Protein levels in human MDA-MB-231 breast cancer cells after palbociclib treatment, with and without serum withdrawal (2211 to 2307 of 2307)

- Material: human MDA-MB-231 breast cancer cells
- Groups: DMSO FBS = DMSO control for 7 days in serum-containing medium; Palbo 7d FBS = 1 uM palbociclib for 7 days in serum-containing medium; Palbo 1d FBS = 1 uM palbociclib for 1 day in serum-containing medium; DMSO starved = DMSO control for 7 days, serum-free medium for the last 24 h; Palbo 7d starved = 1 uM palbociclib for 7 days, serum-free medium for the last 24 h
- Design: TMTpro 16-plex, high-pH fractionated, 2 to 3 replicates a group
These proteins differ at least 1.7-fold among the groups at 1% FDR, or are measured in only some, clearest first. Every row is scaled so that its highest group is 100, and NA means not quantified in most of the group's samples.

- TMEM132A Transmembrane protein 132A [Q24JP5] | DMSO FBS = 51, Palbo 7d FBS = 100, Palbo 1d FBS = 52, DMSO starved = 59, Palbo 7d starved = 76
- ZNF546 Zinc finger protein 546 [Q86UE3] | DMSO FBS = 96, Palbo 7d FBS = 55, Palbo 1d FBS = 100, DMSO starved = 90, Palbo 7d starved = 53
- PSMB10 Proteasome subunit beta type-10 [P40306] | DMSO FBS = 56, Palbo 7d FBS = 87, Palbo 1d FBS = 60, DMSO starved = 76, Palbo 7d starved = 100
- ANKRD1 Ankyrin repeat domain-containing protein 1 [Q15327] | DMSO FBS = 60, Palbo 7d FBS = 100, Palbo 1d FBS = 69, DMSO starved = 52, Palbo 7d starved = 83
- RPS9 Small ribosomal subunit protein uS4 [P46781] | DMSO FBS = 94, Palbo 7d FBS = 57, Palbo 1d FBS = 100, DMSO starved = 79, Palbo 7d starved = 62
- CMBL Carboxymethylenebutenolidase homolog [Q96DG6] | DMSO FBS = 56, Palbo 7d FBS = 90, Palbo 1d FBS = 70, DMSO starved = 62, Palbo 7d starved = 100
- PITPNM3 Membrane-associated phosphatidylinositol transfer protein 3 [Q9BZ71] | DMSO FBS = 53, Palbo 7d FBS = 100, Palbo 1d FBS = 57, DMSO starved = 64, Palbo 7d starved = 98
- PKD2 Polycystin-2 [Q13563] | DMSO FBS = 57, Palbo 7d FBS = 93, Palbo 1d FBS = 65, DMSO starved = 71, Palbo 7d starved = 100
- TBC1D8 TBC1 domain family member 8 [O95759] | DMSO FBS = 57, Palbo 7d FBS = 87, Palbo 1d FBS = 63, DMSO starved = 78, Palbo 7d starved = 100
- HNRNPC Heterogeneous nuclear ribonucleoproteins C1/C2 [P07910] | DMSO FBS = 100, Palbo 7d FBS = 56, Palbo 1d FBS = 97, DMSO starved = 95, Palbo 7d starved = 58
- MPV17L2 Mpv17-like protein 2 [Q567V2] | DMSO FBS = 66, Palbo 7d FBS = 76, Palbo 1d FBS = 100, DMSO starved = 52, Palbo 7d starved = 75
- RPA2 Replication protein A 32 kDa subunit [P15927] | DMSO FBS = 100, Palbo 7d FBS = 50, Palbo 1d FBS = 83, DMSO starved = 97, Palbo 7d starved = 63
- SRP9 Signal recognition particle 9 kDa protein [P49458] | DMSO FBS = 100, Palbo 7d FBS = 50, Palbo 1d FBS = 92, DMSO starved = 99, Palbo 7d starved = 62
- MDH2 Malate dehydrogenase, mitochondrial [P40926] | DMSO FBS = 57, Palbo 7d FBS = 94, Palbo 1d FBS = 58, DMSO starved = 56, Palbo 7d starved = 100
- MAT1A S-adenosylmethionine synthase isoform type-1 [Q00266] | DMSO FBS = 93, Palbo 7d FBS = 52, Palbo 1d FBS = 94, DMSO starved = 100, Palbo 7d starved = 59
- ZNF382 Zinc finger protein 382 [Q96SR6] | DMSO FBS = 38, Palbo 7d FBS = 93, Palbo 1d FBS = 34, DMSO starved = 61, Palbo 7d starved = 100
- WARS1 Tryptophan--tRNA ligase, cytoplasmic [P23381] | DMSO FBS = 54, Palbo 7d FBS = 93, Palbo 1d FBS = 63, DMSO starved = 59, Palbo 7d starved = 100
- MIER3 Mesoderm induction early response protein 3 [Q7Z3K6] | DMSO FBS = 100, Palbo 7d FBS = 55, Palbo 1d FBS = 77, DMSO starved = 99, Palbo 7d starved = 58
- UBA52 Ubiquitin-ribosomal protein eL40 fusion protein [P62987] | DMSO FBS = 95, Palbo 7d FBS = 56, Palbo 1d FBS = 100, DMSO starved = 86, Palbo 7d starved = 65
- VDAC2 Non-selective voltage-gated ion channel VDAC2 [P45880] | DMSO FBS = 61, Palbo 7d FBS = 100, Palbo 1d FBS = 57, DMSO starved = 57, Palbo 7d starved = 96
- GLUD1 Glutamate dehydrogenase 1, mitochondrial [P00367] | DMSO FBS = 57, Palbo 7d FBS = 95, Palbo 1d FBS = 55, DMSO starved = 63, Palbo 7d starved = 100
- CEP152 Centrosomal protein of 152 kDa [O94986] | DMSO FBS = 100, Palbo 7d FBS = 58, Palbo 1d FBS = 69, DMSO starved = 82, Palbo 7d starved = 56
- SH3RF3 E3 ubiquitin-protein ligase SH3RF3 [Q8TEJ3] | DMSO FBS = 100, Palbo 7d FBS = 55, Palbo 1d FBS = 80, DMSO starved = 85, Palbo 7d starved = 55
- CCND3 G1/S-specific cyclin-D3 [P30281] | DMSO FBS = 63, Palbo 7d FBS = 100, Palbo 1d FBS = 52, DMSO starved = 69, Palbo 7d starved = 85
- PTPRK Receptor-type tyrosine-protein phosphatase kappa [Q15262] | DMSO FBS = 59, Palbo 7d FBS = 100, Palbo 1d FBS = 55, DMSO starved = 77, Palbo 7d starved = 100
- BLTP1 Bridge-like lipid transfer protein family member 1 [Q2LD37] | DMSO FBS = 55, Palbo 7d FBS = 100, Palbo 1d FBS = 65, DMSO starved = 64, Palbo 7d starved = 89
- ARL4C ADP-ribosylation factor-like protein 4C [P56559] | DMSO FBS = 57, Palbo 7d FBS = 84, Palbo 1d FBS = 64, DMSO starved = 61, Palbo 7d starved = 100
- KLF12 Krueppel-like factor 12 [Q9Y4X4] | DMSO FBS = 95, Palbo 7d FBS = 61, Palbo 1d FBS = 100, DMSO starved = 100, Palbo 7d starved = 57
- ASNSD1 Asparagine synthetase domain-containing protein 1 [Q9NWL6] | DMSO FBS = 100, Palbo 7d FBS = 54, Palbo 1d FBS = 87, DMSO starved = 72, Palbo 7d starved = 58
- SLC4A11 Solute carrier family 4 member 11 [Q8NBS3] | DMSO FBS = 54, Palbo 7d FBS = 100, Palbo 1d FBS = 57, DMSO starved = 61, Palbo 7d starved = 92
- CHD7 Chromodomain-helicase-DNA-binding protein 7 [Q9P2D1] | DMSO FBS = 100, Palbo 7d FBS = 65, Palbo 1d FBS = 92, DMSO starved = 83, Palbo 7d starved = 56
- UBB Polyubiquitin-B [P0CG47] | DMSO FBS = 61, Palbo 7d FBS = 100, Palbo 1d FBS = 61, DMSO starved = 54, Palbo 7d starved = 80
- RAB38 Ras-related protein Rab-38 [P57729] | DMSO FBS = 100, Palbo 7d FBS = 58, Palbo 1d FBS = 92, DMSO starved = 92, Palbo 7d starved = 57
- ZKSCAN8 Zinc finger protein with KRAB and SCAN domains 8 [Q15776] | DMSO FBS = 100, Palbo 7d FBS = 53, Palbo 1d FBS = 83, DMSO starved = 99, Palbo 7d starved = 61
- CDKN1A Cyclin-dependent kinase inhibitor 1 [P38936] | DMSO FBS = 64, Palbo 7d FBS = 100, Palbo 1d FBS = 58, DMSO starved = 99, Palbo 7d starved = 100
- RPL31 Large ribosomal subunit protein eL31 [P62899] | DMSO FBS = 100, Palbo 7d FBS = 57, Palbo 1d FBS = 97, DMSO starved = 85, Palbo 7d starved = 62
- GPATCH2 G patch domain-containing protein 2 [Q9NW75] | DMSO FBS = 98, Palbo 7d FBS = 61, Palbo 1d FBS = 93, DMSO starved = 100, Palbo 7d starved = 55
- RANBP1 Ran-specific GTPase-activating protein [P43487] | DMSO FBS = 100, Palbo 7d FBS = 56, Palbo 1d FBS = 88, DMSO starved = 86, Palbo 7d starved = 61
- PCMTD2 Protein-L-isoaspartate O-methyltransferase domain-containing protein 2 [Q9NV79] | DMSO FBS = 57, Palbo 7d FBS = 71, Palbo 1d FBS = 75, DMSO starved = 90, Palbo 7d starved = 100
- CENPN Centromere protein N [Q96H22] | DMSO FBS = 100, Palbo 7d FBS = 52, Palbo 1d FBS = 67, DMSO starved = 88, Palbo 7d starved = 55
- TUBB1 Tubulin beta-1 chain [Q9H4B7] | DMSO FBS = 46, Palbo 7d FBS = 100, Palbo 1d FBS = 42, DMSO starved = 55, Palbo 7d starved = 93
- E2F6 Transcription factor E2F6 [O75461] | DMSO FBS = 100, Palbo 7d FBS = 56, Palbo 1d FBS = 68, DMSO starved = 91, Palbo 7d starved = 67
- XAGE1A X antigen family member 1 [Q9HD64] | DMSO FBS = 100, Palbo 7d FBS = 59, Palbo 1d FBS = 72, DMSO starved = 78, Palbo 7d starved = 56
- LRP5 Low-density lipoprotein receptor-related protein 5 [O75197] | DMSO FBS = 55, Palbo 7d FBS = 94, Palbo 1d FBS = 60, DMSO starved = 91, Palbo 7d starved = 100
- HNRNPF Heterogeneous nuclear ribonucleoprotein F [P52597] | DMSO FBS = 100, Palbo 7d FBS = 47, Palbo 1d FBS = 85, DMSO starved = 88, Palbo 7d starved = 53
- DUSP11 RNA/RNP complex-1-interacting phosphatase [O75319] | DMSO FBS = 92, Palbo 7d FBS = 56, Palbo 1d FBS = 88, DMSO starved = 100, Palbo 7d starved = 57
- NLRX1 NLR family member X1 [Q86UT6] | DMSO FBS = 57, Palbo 7d FBS = 89, Palbo 1d FBS = 61, DMSO starved = 66, Palbo 7d starved = 100
- TEDC1 Tubulin epsilon and delta complex protein 1 [Q86SX3] | DMSO FBS = 100, Palbo 7d FBS = 56, Palbo 1d FBS = 79, DMSO starved = 93, Palbo 7d starved = 60
- ARSB Arylsulfatase B [P15848] | DMSO FBS = 56, Palbo 7d FBS = 88, Palbo 1d FBS = 53, DMSO starved = 64, Palbo 7d starved = 100
- ERRFI1 ERBB receptor feedback inhibitor 1 [Q9UJM3] | DMSO FBS = 62, Palbo 7d FBS = 100, Palbo 1d FBS = 64, DMSO starved = 58, Palbo 7d starved = 62
- CST4 Cystatin-S [P01036] | DMSO FBS = 61, Palbo 7d FBS = 89, Palbo 1d FBS = 47, DMSO starved = 50, Palbo 7d starved = 100
- EWSR1 RNA-binding protein EWS [Q01844] | DMSO FBS = 98, Palbo 7d FBS = 55, Palbo 1d FBS = 97, DMSO starved = 100, Palbo 7d starved = 67
- RBMS3 RNA-binding motif, single-stranded-interacting protein 3 [Q6XE24] | DMSO FBS = 72, Palbo 7d FBS = 57, Palbo 1d FBS = 100, DMSO starved = 70, Palbo 7d starved = 57
- PSMC1 26S proteasome regulatory subunit 4 [P62191] | DMSO FBS = 94, Palbo 7d FBS = 57, Palbo 1d FBS = 100, DMSO starved = 87, Palbo 7d starved = 61
- PTPRD Receptor-type tyrosine-protein phosphatase delta [P23468] | DMSO FBS = 66, Palbo 7d FBS = 100, Palbo 1d FBS = 58, DMSO starved = 55, Palbo 7d starved = 60
- ANP32B Acidic leucine-rich nuclear phosphoprotein 32 family member B [Q92688] | DMSO FBS = 99, Palbo 7d FBS = 55, Palbo 1d FBS = 96, DMSO starved = 100, Palbo 7d starved = 62
- ITPRIPL2 Inositol 1,4,5-trisphosphate receptor-interacting protein-like 2 [Q3MIP1] | DMSO FBS = 58, Palbo 7d FBS = 100, Palbo 1d FBS = 61, DMSO starved = 74, Palbo 7d starved = 92
- PDK2 [Pyruvate dehydrogenase (acetyl-transferring)] kinase isozyme 2, mitochondrial [Q15119] | DMSO FBS = 57, Palbo 7d FBS = 76, Palbo 1d FBS = 62, DMSO starved = 78, Palbo 7d starved = 100
- GAS2L3 GAS2-like protein 3 [Q86XJ1] | DMSO FBS = 100, Palbo 7d FBS = 62, Palbo 1d FBS = 61, DMSO starved = 89, Palbo 7d starved = 58
- DENND5B DENN domain-containing protein 5B [Q6ZUT9] | DMSO FBS = 61, Palbo 7d FBS = 85, Palbo 1d FBS = 57, DMSO starved = 73, Palbo 7d starved = 100
- ADIPOR1 Adiponectin receptor protein 1 [Q96A54] | DMSO FBS = 76, Palbo 7d FBS = 100, Palbo 1d FBS = 54, DMSO starved = 68, Palbo 7d starved = 78
- ATP5IF1 ATPase inhibitor, mitochondrial [Q9UII2] | DMSO FBS = 52, Palbo 7d FBS = 91, Palbo 1d FBS = 52, DMSO starved = 52, Palbo 7d starved = 100
- RARA Retinoic acid receptor alpha [P10276] | DMSO FBS = 100, Palbo 7d FBS = 58, Palbo 1d FBS = 81, DMSO starved = 81, Palbo 7d starved = 67
- CDC42EP3 Cdc42 effector protein 3 [Q9UKI2] | DMSO FBS = 71, Palbo 7d FBS = 56, Palbo 1d FBS = 100, DMSO starved = 81, Palbo 7d starved = 68
- IFNAR1 Interferon alpha/beta receptor 1 [P17181] | DMSO FBS = 70, Palbo 7d FBS = 100, Palbo 1d FBS = 56, DMSO starved = 69, Palbo 7d starved = 88
- PMEPA1 Protein TMEPAI [Q969W9] | DMSO FBS = 54, Palbo 7d FBS = 100, Palbo 1d FBS = 50, DMSO starved = 78, Palbo 7d starved = 80
- UBIAD1 UbiA prenyltransferase domain-containing protein 1 [Q9Y5Z9] | DMSO FBS = 100, Palbo 7d FBS = 58, Palbo 1d FBS = 98, DMSO starved = 75, Palbo 7d starved = 57
- S100A11 Protein S100-A11 [P31949] | DMSO FBS = 50, Palbo 7d FBS = 90, Palbo 1d FBS = 55, DMSO starved = 56, Palbo 7d starved = 100
- KDELR1 ER lumen protein-retaining receptor 1 [P24390] | DMSO FBS = 48, Palbo 7d FBS = 100, Palbo 1d FBS = 43, DMSO starved = 49, Palbo 7d starved = 95
- ADAT2 tRNA-specific adenosine deaminase 2 [Q7Z6V5] | DMSO FBS = 100, Palbo 7d FBS = 45, Palbo 1d FBS = 93, DMSO starved = 76, Palbo 7d starved = 46
- U2AF2 Splicing factor U2AF 65 kDa subunit [P26368] | DMSO FBS = 100, Palbo 7d FBS = 55, Palbo 1d FBS = 89, DMSO starved = 94, Palbo 7d starved = 62
- TLCD3A TLC domain-containing protein 3A [Q8TBR7] | DMSO FBS = 62, Palbo 7d FBS = 100, Palbo 1d FBS = 56, DMSO starved = 62, Palbo 7d starved = 85
- COX6B1 Cytochrome c oxidase subunit 6B1 [P14854] | DMSO FBS = 61, Palbo 7d FBS = 95, Palbo 1d FBS = 57, DMSO starved = 60, Palbo 7d starved = 100
- FGFR3 Fibroblast growth factor receptor 3 [P22607] | DMSO FBS = 72, Palbo 7d FBS = 100, Palbo 1d FBS = 55, DMSO starved = 66, Palbo 7d starved = 79
- KAT2B Histone acetyltransferase KAT2B [Q92831] | DMSO FBS = 59, Palbo 7d FBS = 98, Palbo 1d FBS = 49, DMSO starved = 59, Palbo 7d starved = 100
- IQGAP2 Ras GTPase-activating-like protein IQGAP2 [Q13576] | DMSO FBS = 100, Palbo 7d FBS = 48, Palbo 1d FBS = 61, DMSO starved = 96, Palbo 7d starved = 52
- BANF1 Barrier-to-autointegration factor [O75531] | DMSO FBS = 95, Palbo 7d FBS = 58, Palbo 1d FBS = 91, DMSO starved = 100, Palbo 7d starved = 69
- TINF2 TERF1-interacting nuclear factor 2 [Q9BSI4] | DMSO FBS = 92, Palbo 7d FBS = 56, Palbo 1d FBS = 93, DMSO starved = 100, Palbo 7d starved = 69
- S100A6 Protein S100-A6 [P06703] | DMSO FBS = 55, Palbo 7d FBS = 92, Palbo 1d FBS = 60, DMSO starved = 71, Palbo 7d starved = 100
- DNAJC5 DnaJ homolog subfamily C member 5 [Q9H3Z4] | DMSO FBS = 52, Palbo 7d FBS = 96, Palbo 1d FBS = 52, DMSO starved = 68, Palbo 7d starved = 100
- ALS2CL ALS2 C-terminal-like protein [Q60I27] | DMSO FBS = 52, Palbo 7d FBS = 100, Palbo 1d FBS = 61, DMSO starved = 60, Palbo 7d starved = 100
- TAOK2 Serine/threonine-protein kinase TAO2 [Q9UL54] | DMSO FBS = 52, Palbo 7d FBS = 85, Palbo 1d FBS = 52, DMSO starved = 63, Palbo 7d starved = 100
- OAS1 2'-5'-oligoadenylate synthase 1 [P00973] | DMSO FBS = 52, Palbo 7d FBS = 87, Palbo 1d FBS = 63, DMSO starved = 61, Palbo 7d starved = 100
- CTNNA2 Catenin alpha-2 [P26232] | DMSO FBS = 55, Palbo 7d FBS = 98, Palbo 1d FBS = 46, DMSO starved = 73, Palbo 7d starved = 100
- ENSA Alpha-endosulfine [O43768] | DMSO FBS = 91, Palbo 7d FBS = 62, Palbo 1d FBS = 100, DMSO starved = 91, Palbo 7d starved = 57
- NFIB Nuclear factor 1 B-type [O00712] | DMSO FBS = 78, Palbo 7d FBS = 50, Palbo 1d FBS = 82, DMSO starved = 100, Palbo 7d starved = 54
- SMAP Small acidic protein [O00193] | DMSO FBS = 98, Palbo 7d FBS = 51, Palbo 1d FBS = 100, DMSO starved = 97, Palbo 7d starved = 59
- PLEKHA7 Pleckstrin homology domain-containing family A member 7 [Q6IQ23] | DMSO FBS = 59, Palbo 7d FBS = 97, Palbo 1d FBS = 56, DMSO starved = 84, Palbo 7d starved = 100
- MYH16 Putative uncharacterized protein MYH16 [Q9H6N6] | DMSO FBS = 64, Palbo 7d FBS = 100, Palbo 1d FBS = 54, DMSO starved = 66, Palbo 7d starved = 92
- MRM2 rRNA methyltransferase 2, mitochondrial [Q9UI43] | DMSO FBS = 79, Palbo 7d FBS = 100, Palbo 1d FBS = 58, DMSO starved = 75, Palbo 7d starved = 92
- STX11 Syntaxin-11 [O75558] | DMSO FBS = 59, Palbo 7d FBS = 100, Palbo 1d FBS = 50, DMSO starved = 56, Palbo 7d starved = 78
- CCDC92 Coiled-coil domain-containing protein 92 [Q53HC0] | DMSO FBS = 56, Palbo 7d FBS = 100, Palbo 1d FBS = 76, DMSO starved = 58, Palbo 7d starved = 81
- PCBD2 Pterin-4-alpha-carbinolamine dehydratase 2 [Q9H0N5] | DMSO FBS = 67, Palbo 7d FBS = 80, Palbo 1d FBS = 50, DMSO starved = 77, Palbo 7d starved = 100
- SELENOM Selenoprotein M [Q8WWX9] | DMSO FBS = 73, Palbo 7d FBS = 100, Palbo 1d FBS = 53, DMSO starved = 76, Palbo 7d starved = 97
- SNRPE Small nuclear ribonucleoprotein E [P62304] | DMSO FBS = 100, Palbo 7d FBS = 54, Palbo 1d FBS = 97, DMSO starved = 91, Palbo 7d starved = 60
- MFSD6 Major facilitator superfamily domain-containing protein 6 [Q6ZSS7] | DMSO FBS = 62, Palbo 7d FBS = 100, Palbo 1d FBS = 52, DMSO starved = 80, Palbo 7d starved = 98
- DBI Acyl-CoA-binding protein [P07108] | DMSO FBS = 56, Palbo 7d FBS = 85, Palbo 1d FBS = 58, DMSO starved = 66, Palbo 7d starved = 100